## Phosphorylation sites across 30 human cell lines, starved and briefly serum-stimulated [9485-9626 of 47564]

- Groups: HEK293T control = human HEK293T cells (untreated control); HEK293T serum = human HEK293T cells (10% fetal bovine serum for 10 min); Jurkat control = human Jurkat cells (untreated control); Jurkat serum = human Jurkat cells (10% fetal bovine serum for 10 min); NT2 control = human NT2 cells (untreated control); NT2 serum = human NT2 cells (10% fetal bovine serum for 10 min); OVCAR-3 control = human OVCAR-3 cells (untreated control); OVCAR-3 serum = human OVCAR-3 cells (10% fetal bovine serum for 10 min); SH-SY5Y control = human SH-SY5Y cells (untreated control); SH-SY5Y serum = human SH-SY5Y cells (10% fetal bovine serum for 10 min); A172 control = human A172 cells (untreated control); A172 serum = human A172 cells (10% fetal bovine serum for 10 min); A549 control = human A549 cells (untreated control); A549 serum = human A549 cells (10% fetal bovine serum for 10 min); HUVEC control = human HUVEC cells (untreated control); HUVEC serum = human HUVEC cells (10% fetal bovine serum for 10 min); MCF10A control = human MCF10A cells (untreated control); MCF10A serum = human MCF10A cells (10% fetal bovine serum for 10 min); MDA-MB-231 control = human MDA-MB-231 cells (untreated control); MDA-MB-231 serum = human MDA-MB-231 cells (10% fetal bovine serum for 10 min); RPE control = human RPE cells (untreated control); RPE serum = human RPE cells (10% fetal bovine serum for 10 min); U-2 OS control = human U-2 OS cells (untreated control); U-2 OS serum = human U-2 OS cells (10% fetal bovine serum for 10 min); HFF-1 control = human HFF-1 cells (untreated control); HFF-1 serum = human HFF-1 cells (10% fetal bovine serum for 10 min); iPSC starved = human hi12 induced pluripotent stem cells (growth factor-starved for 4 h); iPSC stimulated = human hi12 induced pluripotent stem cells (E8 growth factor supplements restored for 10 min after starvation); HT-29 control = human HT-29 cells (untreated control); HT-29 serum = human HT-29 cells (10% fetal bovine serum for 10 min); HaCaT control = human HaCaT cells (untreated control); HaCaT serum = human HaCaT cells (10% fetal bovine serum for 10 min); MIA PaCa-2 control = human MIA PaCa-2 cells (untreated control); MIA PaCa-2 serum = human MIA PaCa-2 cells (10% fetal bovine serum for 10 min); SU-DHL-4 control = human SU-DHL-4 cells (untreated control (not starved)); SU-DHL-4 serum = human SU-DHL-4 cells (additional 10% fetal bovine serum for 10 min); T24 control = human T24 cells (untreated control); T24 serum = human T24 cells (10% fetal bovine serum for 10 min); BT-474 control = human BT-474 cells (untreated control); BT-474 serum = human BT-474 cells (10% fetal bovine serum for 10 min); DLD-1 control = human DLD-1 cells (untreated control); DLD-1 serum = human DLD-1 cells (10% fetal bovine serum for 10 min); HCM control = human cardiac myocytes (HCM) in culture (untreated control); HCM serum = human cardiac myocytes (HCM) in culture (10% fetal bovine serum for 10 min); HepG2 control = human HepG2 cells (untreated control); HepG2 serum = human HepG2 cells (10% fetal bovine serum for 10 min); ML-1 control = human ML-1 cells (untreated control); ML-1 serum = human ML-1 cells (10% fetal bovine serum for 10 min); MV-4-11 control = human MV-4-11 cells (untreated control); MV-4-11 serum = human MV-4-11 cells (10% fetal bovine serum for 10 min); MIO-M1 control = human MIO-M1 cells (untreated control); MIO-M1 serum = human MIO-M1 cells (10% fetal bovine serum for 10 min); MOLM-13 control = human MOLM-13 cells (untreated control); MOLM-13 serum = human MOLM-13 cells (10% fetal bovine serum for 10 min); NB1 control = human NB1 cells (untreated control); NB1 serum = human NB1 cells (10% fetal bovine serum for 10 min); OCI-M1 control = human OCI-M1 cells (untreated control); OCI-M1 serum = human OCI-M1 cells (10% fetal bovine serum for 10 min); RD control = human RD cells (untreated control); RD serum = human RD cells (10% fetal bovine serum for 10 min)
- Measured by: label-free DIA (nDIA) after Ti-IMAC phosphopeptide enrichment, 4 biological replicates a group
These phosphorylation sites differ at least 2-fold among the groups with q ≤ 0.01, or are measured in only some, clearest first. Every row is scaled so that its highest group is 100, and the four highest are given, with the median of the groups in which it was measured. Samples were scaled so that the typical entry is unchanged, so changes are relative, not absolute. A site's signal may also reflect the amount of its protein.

gene	site	accession	protein	levels
KMT2D	S2251	O14686	Histone-lysine N-methyltransferase 2D	SU-DHL-4 control (100), SU-DHL-4 serum (91), HT-29 control (83), RD control (67), median of 50 (8)
MKI67	S264	P46013	Proliferation marker protein Ki-67	OVCAR-3 control (100), OVCAR-3 serum (83), HaCaT serum (73), HaCaT control (70), median of 46 (7)
BCR	S356	P11274	Breakpoint cluster region protein	HUVEC serum (100), HUVEC control (96), MCF10A control (34), RPE control (34), median of 38 (15)
PCF11	S1493	O94913	Pre-mRNA cleavage complex 2 protein Pcf11	SU-DHL-4 serum (100), Jurkat serum (87), Jurkat control (56), MOLM-13 control (53), median of 40 (8)
RREB1	S42	Q92766	Ras-responsive element-binding protein 1	MOLM-13 serum (100), MOLM-13 control (94), OCI-M1 control (55), OCI-M1 serum (46), median of 50 (7)
VIM	S144	P08670	Vimentin	RD serum (100), RD control (91), A172 control (91), HFF-1 control (88), median of 42 (30)
ZNF512B	S63	Q96KM6	Zinc finger protein 512B	HepG2 serum (100), BT-474 control (100), HepG2 control (88), Jurkat serum (86), median of 54 (10)
TTC7A	S690	Q9ULT0	Tetratricopeptide repeat protein 7A	DLD-1 control (100), DLD-1 serum (95), A549 control (83), A549 serum (81), median of 48 (23)
BCL11B	S129	Q9C0K0	B-cell lymphoma/leukemia 11B	Jurkat serum (100), Jurkat control (63), U-2 OS control (7), U-2 OS serum (6), median of 12 (<1)
ZNF646	S1775	O15015	Zinc finger protein 646	MV-4-11 serum (100), MV-4-11 control (94), SU-DHL-4 control (85), SU-DHL-4 serum (81), median of 42 (12)
NSD3	S129	Q9BZ95	Histone-lysine N-methyltransferase NSD3	SU-DHL-4 control (100), SU-DHL-4 serum (87), MV-4-11 serum (56), MOLM-13 control (53), median of 54 (12)
RIMS3	S295	Q9UJD0	Regulating synaptic membrane exocytosis protein 3	NB1 serum (100), NB1 control (79), SH-SY5Y serum (41), SU-DHL-4 control (40), median of 34 (5)
CABIN1	S66	Q9Y6J0	Calcineurin-binding protein cabin-1	RD serum (100), RD control (83), iPSC stimulated (82), SH-SY5Y serum (81), median of 54 (30)
AHNAK2	S1676	Q8IVF2	Protein AHNAK2	HCM control (100), HCM serum (58), HaCaT control (19), HaCaT serum (18), median of 24 (4)
ZFHX4	S2724	Q86UP3	Zinc finger homeobox protein 4	MIO-M1 serum (100), T24 serum (85), T24 control (83), RPE serum (79), median of 32 (32)
RNF213	S217	Q63HN8	E3 ubiquitin-protein ligase RNF213	ML-1 serum (100), ML-1 control (92), HaCaT serum (91), HCM serum (89), median of 56 (17)
TPX2	S310	Q9ULW0	Targeting protein for Xklp2	T24 control (100), T24 serum (66), RD serum (63), OCI-M1 control (61), median of 40 (24)
KIAA1217	S474	Q5T5P2	Sickle tail protein homolog	OVCAR-3 serum (100), MCF10A serum (76), HaCaT control (75), OVCAR-3 control (67), median of 32 (13)
LIN9	S321	Q5TKA1	Protein lin-9 homolog	U-2 OS serum (100), OVCAR-3 serum (100), U-2 OS control (89), OCI-M1 serum (87), median of 46 (32)
GOLM1	S187	Q8NBJ4	Golgi membrane protein 1	MCF10A control (100), HCM control (84), HCM serum (75), MCF10A serum (68), median of 28 (22)
MPRIP	S365	Q6WCQ1	Myosin phosphatase Rho-interacting protein	HFF-1 serum (100), A549 control (92), RPE serum (88), A549 serum (88), median of 60 (18)
BICC1	S576	Q9H694	Protein bicaudal C homolog 1	HFF-1 control (100), HCM serum (68), A549 serum (64), A549 control (57), median of 20 (12)
ATAD2B	S81	Q9ULI0	ATPase family AAA domain-containing protein 2B	SH-SY5Y control (100), SH-SY5Y serum (98), MV-4-11 serum (84), HepG2 control (80), median of 48 (33)
SYMPK	S510	Q92797	Symplekin	HepG2 control (100), HepG2 serum (95), SH-SY5Y control (78), A549 control (77), median of 60 (40)
SRRM2	S2032 and/or T2034	Q9UQ35	Serine/arginine repetitive matrix protein 2	HEK293T control (100), HUVEC control (78), HCM control (68), HepG2 control (67), median of 58 (4)
PHLDB1	S430	Q86UU1	Pleckstrin homology-like domain family B member 1	HFF-1 serum (100), HCM serum (69), RPE serum (65), U-2 OS serum (45), median of 56 (6)
TFAP2A	S187	P05549	Transcription factor AP-2-alpha	OVCAR-3 serum (100), OVCAR-3 control (54), HaCaT serum (53), HFF-1 serum (47), median of 24 (13)
CREBBP	S1019	Q92793	CREB-binding protein	RPE serum (100), U-2 OS control (67), NB1 control (60), U-2 OS serum (51), median of 42 (8)
PIK3R4	S865	Q99570	Phosphoinositide 3-kinase regulatory subunit 4	RPE control (100), A549 control (87), RPE serum (83), A549 serum (77), median of 60 (26)
ARHGAP32	S587	A7KAX9	Rho GTPase-activating protein 32	DLD-1 serum (100), DLD-1 control (70), BT-474 serum (52), MIO-M1 serum (49), median of 52 (12)
RANBP1	S60	P43487	Ran-specific GTPase-activating protein	SU-DHL-4 serum (100), U-2 OS serum (94), HEK293T serum (76), Jurkat serum (67), median of 60 (18)
MGA	S1208	Q8IWI9	MAX gene-associated protein	MOLM-13 control (100), MV-4-11 serum (94), MOLM-13 serum (92), MV-4-11 control (86), median of 60 (27)
SUPT6H	T1718	Q7KZ85	Transcription elongation factor SPT6	iPSC stimulated (100), OCI-M1 control (95), OCI-M1 serum (89), MOLM-13 control (87), median of 56 (34)
ENAH	S531	Q8N8S7	Protein enabled homolog	OVCAR-3 control (100), OVCAR-3 serum (52), BT-474 control (49), BT-474 serum (45), median of 24 (14)
MAP1B	S1764	P46821	Microtubule-associated protein 1B	NB1 serum (100), HCM serum (85), MIO-M1 serum (83), NB1 control (82), median of 28 (34)
RAB40C	S268	Q96S21	Ras-related protein Rab-40C	MOLM-13 control (100), MV-4-11 serum (86), MV-4-11 control (84), MOLM-13 serum (60), median of 56 (6)
ADNP	S409	Q9H2P0	Activity-dependent neuroprotector homeobox protein	U-2 OS serum (100), BT-474 serum (84), T24 serum (82), OVCAR-3 serum (73), median of 60 (15)
BCL9L	S21	Q86UU0	B-cell CLL/lymphoma 9-like protein	HT-29 control (100), A549 control (89), HT-29 serum (88), HaCaT control (77), median of 60 (12)
DEPDC5	S1099	O75140	GATOR1 complex protein DEPDC5	SH-SY5Y serum (100), iPSC stimulated (98), NT2 serum (77), iPSC starved (68), median of 16 (33)
CTTNBP2	Y362	Q8WZ74	Cortactin-binding protein 2	HEK293T control (100), HEK293T serum (78), iPSC starved (57), ML-1 serum (50), median of 24 (5)
STARD10	S21	Q9Y365	START domain-containing protein 10	BT-474 control (100), BT-474 serum (71), HepG2 serum (2), HepG2 control (2), median of 6 (2)
BCL6	S361	P41182	B-cell lymphoma 6 protein	SU-DHL-4 serum (100), SU-DHL-4 control (99), HT-29 serum (40), HepG2 control (35), median of 18 (6)
PRDM2	S421	Q13029	PR domain zinc finger protein 2	OVCAR-3 serum (100), HCM serum (80), DLD-1 serum (72), ML-1 serum (56), median of 56 (13)
PKP3	S331	Q9Y446	Plakophilin-3	HaCaT control (100), HaCaT serum (92), BT-474 control (64), BT-474 serum (60), median of 28 (8)
RIF1	S1926	Q5UIP0	Telomere-associated protein RIF1	iPSC stimulated (100), OCI-M1 control (66), HEK293T serum (61), A549 serum (53), median of 48 (12)
STK10	S450	O94804	Serine/threonine-protein kinase 10	HFF-1 control (100), HFF-1 serum (73), SU-DHL-4 serum (61), SU-DHL-4 control (57), median of 60 (11)
ZFHX3	S2801	Q15911	Zinc finger homeobox protein 3	HCM serum (100), BT-474 serum (99), A549 serum (95), HCM control (88), median of 44 (25)
MET	Y1003	P08581	Hepatocyte growth factor receptor	MCF10A control (100), MCF10A serum (70), HT-29 control (39), DLD-1 control (35), median of 18 (14)
DNTTIP2	T61	Q5QJE6	Deoxynucleotidyltransferase terminal-interacting protein 2	iPSC starved (100), OCI-M1 control (85), OCI-M1 serum (84), iPSC stimulated (82), median of 44 (20)
CSNK1G3	S31	Q9Y6M4	Casein kinase I isoform gamma-3	HEK293T control (100), ML-1 control (85), HCM control (79), MIO-M1 serum (73), median of 34 (27)
KANSL1	T1022	Q7Z3B3	KAT8 regulatory NSL complex subunit 1	MV-4-11 serum (100), OCI-M1 control (96), MV-4-11 control (94), OCI-M1 serum (91), median of 52 (21)
SAPCD2	S276	Q86UD0	Suppressor APC domain-containing protein 2	OVCAR-3 serum (100), OVCAR-3 control (93), MDA-MB-231 serum (49), MIO-M1 serum (39), median of 46 (5)
FAM168B	Y188	A1KXE4	Myelin-associated neurite-outgrowth inhibitor	OVCAR-3 serum (100), ML-1 serum (89), HUVEC serum (66), RPE serum (58), median of 36 (9)
PCM1	S356	Q15154	Pericentriolar material 1 protein	T24 control (100), SH-SY5Y control (63), T24 serum (58), SH-SY5Y serum (47), median of 52 (6)
DPP9	S104	Q86TI2	Dipeptidyl peptidase 9	A172 control (100), A172 serum (77), HCM control (67), HCM serum (43), median of 36 (12)
SLC29A4	S306	Q7RTT9	Equilibrative nucleoside transporter 4	SH-SY5Y serum (100), SH-SY5Y control (68), NB1 serum (65), NB1 control (57), median of 28 (4)
ITGB5	T782	P18084	Integrin beta-5	HCM control (100), HCM serum (94), ML-1 control (52), ML-1 serum (36), median of 28 (6)
SCRN2	T52	Q96FV2	Secernin-2	A549 control (100), A549 serum (92), NB1 serum (77), NB1 control (75), median of 42 (19)
MTFR2	S305	Q6P444	Mitochondrial fission regulator 2	MOLM-13 serum (100), MOLM-13 control (99), HEK293T serum (78), MDA-MB-231 serum (68), median of 54 (13)
ARFGEF3	S597	Q5TH69	Brefeldin A-inhibited guanine nucleotide-exchange protein 3	RD serum (100), BT-474 serum (91), BT-474 control (79), RD control (53), median of 20 (14)
PSRC1	S175	Q6PGN9	Proline/serine-rich coiled-coil protein 1	iPSC starved (100), iPSC stimulated (86), OVCAR-3 control (74), OCI-M1 serum (63), median of 38 (13)
TACC3	S25	Q9Y6A5	Transforming acidic coiled-coil-containing protein 3	Jurkat serum (100), Jurkat control (78), OCI-M1 control (69), OVCAR-3 control (58), median of 56 (17)
CWF19L2	S479	Q2TBE0	CWF19-like protein 2	HaCaT control (100), HaCaT serum (97), NT2 control (78), NT2 serum (75), median of 60 (19)
THOC2	S1520	Q8NI27	THO complex subunit 2	HaCaT control (100), OVCAR-3 control (96), SU-DHL-4 control (94), HaCaT serum (94), median of 32 (25)
RBM5	S624	P52756	RNA-binding protein 5	U-2 OS serum (100), Jurkat control (85), MOLM-13 serum (83), MOLM-13 control (67), median of 52 (18)
MAP4	S624	P27816	Microtubule-associated protein 4	A172 serum (100), A172 control (97), MDA-MB-231 serum (74), U-2 OS serum (71), median of 46 (19)
CLINT1	T294	Q14677	Clathrin interactor 1	BT-474 control (100), BT-474 serum (93), SU-DHL-4 control (88), SU-DHL-4 serum (82), median of 60 (13)
CIC	S1811	Q96RK0	Protein capicua homolog	BT-474 control (100), MIO-M1 control (76), MIO-M1 serum (56), BT-474 serum (48), median of 40 (8)
TMED8	S39	Q6PL24	Protein TMED8	Jurkat serum (100), Jurkat control (57), SU-DHL-4 serum (25), MOLM-13 control (19), median of 40 (2)
RAPGEF3	S864	O95398	Rap guanine nucleotide exchange factor 3	ML-1 control (100), ML-1 serum (80), T24 control (63), HUVEC control (56), median of 22 (29)
PLEKHO2	S273	Q8TD55	Pleckstrin homology domain-containing family O member 2	HFF-1 control (100), HFF-1 serum (77), HUVEC control (26), HUVEC serum (25), median of 26 (9)
ADD2	S396	P35612	Beta-adducin	A172 serum (100), iPSC stimulated (94), iPSC starved (76), A172 control (74), median of 26 (8)
LNPK	S321	Q9C0E8	Endoplasmic reticulum junction formation protein lunapark	HCM serum (100), HCM control (76), MDA-MB-231 serum (26), HFF-1 serum (26), median of 42 (5)
EEPD1	S25	Q7L9B9	Endonuclease/exonuclease/phosphatase family domain-containing protein 1	MIO-M1 serum (100), SU-DHL-4 control (88), SU-DHL-4 serum (62), MIO-M1 control (47), median of 50 (10)
DPYSL2	T514	Q16555	Dihydropyrimidinase-related protein 2	SH-SY5Y control (100), NT2 control (68), T24 serum (42), SU-DHL-4 control (26), median of 20 (10)
HUWE1	S3373	Q7Z6Z7	E3 ubiquitin-protein ligase HUWE1	MV-4-11 serum (100), MOLM-13 control (96), Jurkat serum (80), DLD-1 control (75), median of 58 (19)
PLEKHG2	S1227	Q9H7P9	Pleckstrin homology domain-containing family G member 2	OVCAR-3 control (100), OVCAR-3 serum (62), iPSC stimulated (21), iPSC starved (16), median of 24 (4)
SAP30BP	S43	Q9UHR5	SAP30-binding protein	A172 serum (100), A172 control (55), MDA-MB-231 serum (51), U-2 OS serum (46), median of 50 (11)
HEBP2	T22	Q9Y5Z4	Heme-binding protein 2	MCF10A serum (100), MCF10A control (65), RPE serum (35), HFF-1 serum (34), median of 60 (13)
MAP7D1	S399	Q3KQU3	MAP7 domain-containing protein 1	HFF-1 control (100), MIO-M1 control (98), HaCaT control (86), HCM control (81), median of 60 (9)
RAF1	S29	P04049	RAF proto-oncogene serine/threonine-protein kinase	RPE serum (100), MCF10A serum (93), NB1 serum (88), MV-4-11 serum (73), median of 58 (25)
ZSWIM8	S437	A7E2V4	Zinc finger SWIM domain-containing protein 8	U-2 OS serum (100), OVCAR-3 control (64), U-2 OS control (50), HEK293T control (46), median of 54 (13)
DENND4A	S1281	Q7Z401	C-myc promoter-binding protein	ML-1 serum (100), HCM serum (88), MIO-M1 serum (74), HepG2 serum (67), median of 36 (16)
TNRC6A	S1869	Q8NDV7	Trinucleotide repeat-containing gene 6A protein	HFF-1 serum (100), HCM serum (77), DLD-1 serum (63), T24 serum (53), median of 56 (17)
GTF3C2	S901	Q8WUA4	General transcription factor 3C polypeptide 2	NT2 control (100), NT2 serum (83), SU-DHL-4 control (80), HaCaT control (74), median of 40 (35)
SETD5	S72	Q9C0A6	Histone-lysine N-methyltransferase SETD5	MOLM-13 serum (100), NB1 control (84), SH-SY5Y control (84), NB1 serum (83), median of 60 (41)
PRIMPOL	S255	Q96LW4	DNA-directed primase/polymerase protein	HCM serum (100), MIO-M1 serum (77), HCM control (73), HFF-1 serum (56), median of 60 (17)
NUP210	S1848	Q8TEM1	Nuclear pore membrane glycoprotein 210	MOLM-13 serum (100), MOLM-13 control (81), MV-4-11 control (68), MV-4-11 serum (68), median of 30 (15)
LMO7	S1593	Q8WWI1	LIM domain only protein 7	HFF-1 control (100), RPE control (76), HFF-1 serum (54), RPE serum (49), median of 60 (9)
PABIR2	S227	Q7Z309	PABIR family member 2	DLD-1 control (100), T24 serum (79), Jurkat serum (76), HT-29 control (72), median of 58 (35)
TPM1	S174	P09493	Tropomyosin alpha-1 chain	RPE serum (100), RPE control (99), HUVEC serum (80), MIO-M1 control (78), median of 46 (9)
NBEAL1	S2679	Q6ZS30	Neurobeachin-like protein 1	HCM serum (100), HFF-1 serum (96), HCM control (77), HFF-1 control (61), median of 54 (14)
HDGF	S239	P51858	Hepatoma-derived growth factor	MIA PaCa-2 control (100), MIA PaCa-2 serum (90), U-2 OS serum (84), NT2 serum (82), median of 58 (15)
CHERP	S815	Q8IWX8	Calcium homeostasis endoplasmic reticulum protein	HepG2 control (100), HepG2 serum (84), RD control (60), HUVEC control (56), median of 60 (19)
CDKL5	Y171	O76039	Cyclin-dependent kinase-like 5	A549 serum (100), A549 control (79), NT2 control (74), iPSC starved (57), median of 50 (15)
RAB7B	S186	Q96AH8	Ras-related protein Rab-7b	HCM serum (100), HCM control (88), HFF-1 serum (80), HFF-1 control (78), median of 18 (4)
CCNY	S83	Q8ND76	Cyclin-Y	HFF-1 serum (100), HCM serum (95), RPE serum (90), RPE control (74), median of 60 (18)
AHNAK	S3692	Q09666	Neuroblast differentiation-associated protein AHNAK	HFF-1 serum (100), HFF-1 control (59), HCM control (40), MIO-M1 control (35), median of 28 (3)
PAPOLG	S525	Q9BWT3	Poly(A) polymerase gamma	DLD-1 serum (100), MV-4-11 serum (83), MV-4-11 control (80), HCM serum (77), median of 60 (14)
RPIA	S106	P49247	Ribose-5-phosphate isomerase	HT-29 control (100), HT-29 serum (95), HaCaT control (49), HaCaT serum (45), median of 40 (10)
DLG5	S1064	Q8TDM6	Disks large homolog 5	MCF10A control (100), MCF10A serum (74), RPE control (54), RPE serum (31), median of 40 (5)
PIMREG	S11	Q9BSJ6	Protein PIMREG	MIO-M1 serum (100), NB1 serum (37), MIO-M1 control (36), iPSC stimulated (36), median of 34 (7)
SPAG5	S43	Q96R06	Sperm-associated antigen 5	Jurkat control (100), Jurkat serum (72), NB1 control (29), OVCAR-3 serum (27), median of 34 (5)
RAP1GAP2	S544	Q684P5	Rap1 GTPase-activating protein 2	iPSC stimulated (100), iPSC starved (91), NB1 serum (38), NB1 control (34), median of 32 (5)
ATF7	S44	P17544	Cyclic AMP-dependent transcription factor ATF-7	HCM control (100), MIO-M1 serum (87), HCM serum (77), ML-1 serum (58), median of 48 (9)
SRRM2	T2316	Q9UQ35	Serine/arginine repetitive matrix protein 2	SU-DHL-4 control (100), SU-DHL-4 serum (71), Jurkat control (44), Jurkat serum (38), median of 58 (20)
STK10	S454	O94804	Serine/threonine-protein kinase 10	HFF-1 control (100), HFF-1 serum (73), SU-DHL-4 serum (61), SU-DHL-4 control (57), median of 60 (11)
ARHGAP23	S437	Q9P227	Rho GTPase-activating protein 23	HaCaT serum (100), HaCaT control (84), HFF-1 serum (73), HT-29 control (72), median of 30 (19)
SNX18	S199	Q96RF0	Sorting nexin-18	HFF-1 serum (100), HFF-1 control (84), HCM control (42), OVCAR-3 control (31), median of 16 (6)
CDC20	S134	Q12834	Cell division cycle protein 20 homolog	RD control (100), iPSC stimulated (90), iPSC starved (89), RD serum (68), median of 48 (13)
CLIC1	S121	O00299	Chloride intracellular channel protein 1	HT-29 serum (100), HT-29 control (84), HFF-1 control (48), SU-DHL-4 control (41), median of 56 (11)
MAP1B	T2305	P46821	Microtubule-associated protein 1B	MIO-M1 control (100), MIO-M1 serum (68), NB1 control (62), NB1 serum (51), median of 26 (23)
BLM	S499	P54132	RecQ-like DNA helicase BLM	HEK293T serum (100), SH-SY5Y serum (78), SH-SY5Y control (61), NT2 serum (56), median of 52 (14)
MYBBP1A	S1241	Q9BQG0	Myb-binding protein 1A	MOLM-13 serum (100), Jurkat control (94), Jurkat serum (88), A549 control (78), median of 56 (40)
KIAA1671	S1441	Q9BY89	Uncharacterized protein KIAA1671	MCF10A serum (100), MCF10A control (98), RPE serum (62), MIO-M1 serum (31), median of 30 (3)
NCOR2	T1455	Q9Y618	Nuclear receptor corepressor 2	iPSC starved (100), NT2 control (98), BT-474 control (87), iPSC stimulated (84), median of 54 (19)
PRKAR1A	S380	P10644	cAMP-dependent protein kinase type I-alpha regulatory subunit	MCF10A serum (100), HCM control (75), HCM serum (60), MCF10A control (47), median of 44 (8)
ASH1L	S529	Q9NR48	Histone-lysine N-methyltransferase ASH1L	MCF10A serum (100), MCF10A control (89), RD control (51), NB1 control (50), median of 44 (17)
ASH1L	S557	Q9NR48	Histone-lysine N-methyltransferase ASH1L	MCF10A serum (100), MCF10A control (77), HFF-1 serum (67), HT-29 serum (58), median of 58 (21)
PPP4R3A	S741	Q6IN85	Serine/threonine-protein phosphatase 4 regulatory subunit 3A	SH-SY5Y control (100), OVCAR-3 serum (91), OVCAR-3 control (90), Jurkat control (82), median of 46 (20)
TAB1	S378	Q15750	TGF-beta-activated kinase 1 and MAP3K7-binding protein 1	HFF-1 serum (100), DLD-1 serum (27), ML-1 serum (27), RPE serum (27), median of 60 (8)
ZNF827	T506	Q17R98	Zinc finger protein 827	RPE control (100), NB1 control (97), NB1 serum (86), SH-SY5Y control (79), median of 44 (23)
BCL11A	S86	Q9H165	BCL11 transcription factor A	SU-DHL-4 control (100), SU-DHL-4 serum (88), MV-4-11 serum (44), MV-4-11 control (42), median of 34 (8)
LYAR	S244	Q9NX58	Cell growth-regulating nucleolar protein	Jurkat serum (100), Jurkat control (88), OVCAR-3 serum (44), MOLM-13 serum (41), median of 28 (7)
AGFG1	S167	P52594	Arf-GAP domain and FG repeat-containing protein 1	HFF-1 control (100), HFF-1 serum (76), A172 serum (67), HCM control (62), median of 60 (12)
CFAP97	S488	Q9P2B7	Cilia- and flagella-associated protein 97	Jurkat control (100), Jurkat serum (97), A172 control (89), DLD-1 control (87), median of 56 (25)
UBR4	T2715	Q5T4S7	E3 ubiquitin-protein ligase UBR4	A172 control (100), NT2 serum (74), SH-SY5Y serum (53), A172 serum (52), median of 46 (30)
RNPC3	S108	Q96LT9	RNA-binding region-containing protein 3	SU-DHL-4 control (100), SU-DHL-4 serum (86), HaCaT control (54), SH-SY5Y control (50), median of 60 (18)
MYO1C	S408	O00159	Unconventional myosin-Ic	MIA PaCa-2 serum (100), MIA PaCa-2 control (90), HT-29 serum (53), T24 serum (49), median of 60 (16)
PKN2	S306	Q16513	Serine/threonine-protein kinase N2	MCF10A serum (100), T24 serum (86), MIA PaCa-2 control (85), MIA PaCa-2 serum (84), median of 60 (21)
COBLL1	T284	Q53SF7	Cordon-bleu protein-like 1	HepG2 serum (100), HepG2 control (97), MCF10A serum (79), HCM control (73), median of 52 (17)
ATP10D	S977	Q9P241	Phospholipid-transporting ATPase VD	SU-DHL-4 control (100), SU-DHL-4 serum (94), MCF10A control (73), RPE control (72), median of 26 (24)
CHTF18	S92	Q8WVB6	Chromosome transmission fidelity protein 18 homolog	OCI-M1 control (100), OCI-M1 serum (84), T24 control (74), NB1 control (55), median of 40 (19)
BRSK1	S443	Q8TDC3	Serine/threonine-protein kinase BRSK1	NB1 serum (100), SH-SY5Y serum (94), NB1 control (68), SH-SY5Y control (57), median of 26 (6)
CDC42BPA	S1635	Q5VT25	Serine/threonine-protein kinase MRCK alpha	HFF-1 control (100), HCM control (83), HFF-1 serum (83), HCM serum (50), median of 44 (12)
TANC1	S1687	Q9C0D5	Protein TANC1	MIA PaCa-2 serum (100), ML-1 serum (84), RPE serum (82), HCM control (73), median of 44 (32)
CDR2L	S318	Q86X02	Cerebellar degeneration-related protein 2-like	HaCaT serum (100), MIA PaCa-2 serum (86), OVCAR-3 control (80), OVCAR-3 serum (71), median of 36 (21)
CAMSAP1	S431	Q5T5Y3	Calmodulin-regulated spectrin-associated protein 1	HEK293T control (100), HT-29 control (83), NT2 control (74), HaCaT control (54), median of 58 (7)
NUP153	S687	P49790	Nuclear pore complex protein Nup153	Jurkat control (100), OCI-M1 control (97), Jurkat serum (95), MOLM-13 control (94), median of 48 (12)
RAPGEFL1	S313	Q9UHV5	Rap guanine nucleotide exchange factor-like 1	HaCaT control (100), HaCaT serum (97), MCF10A control (30), MCF10A serum (19), median of 20 (3)
FRMD6	S544	Q96NE9	FERM domain-containing protein 6	MCF10A control (100), HFF-1 control (95), HaCaT serum (83), MIO-M1 control (80), median of 52 (17)
MLF2	S152	Q15773	Myeloid leukemia factor 2	MIA PaCa-2 serum (100), MIA PaCa-2 control (64), NB1 control (61), NB1 serum (57), median of 24 (6)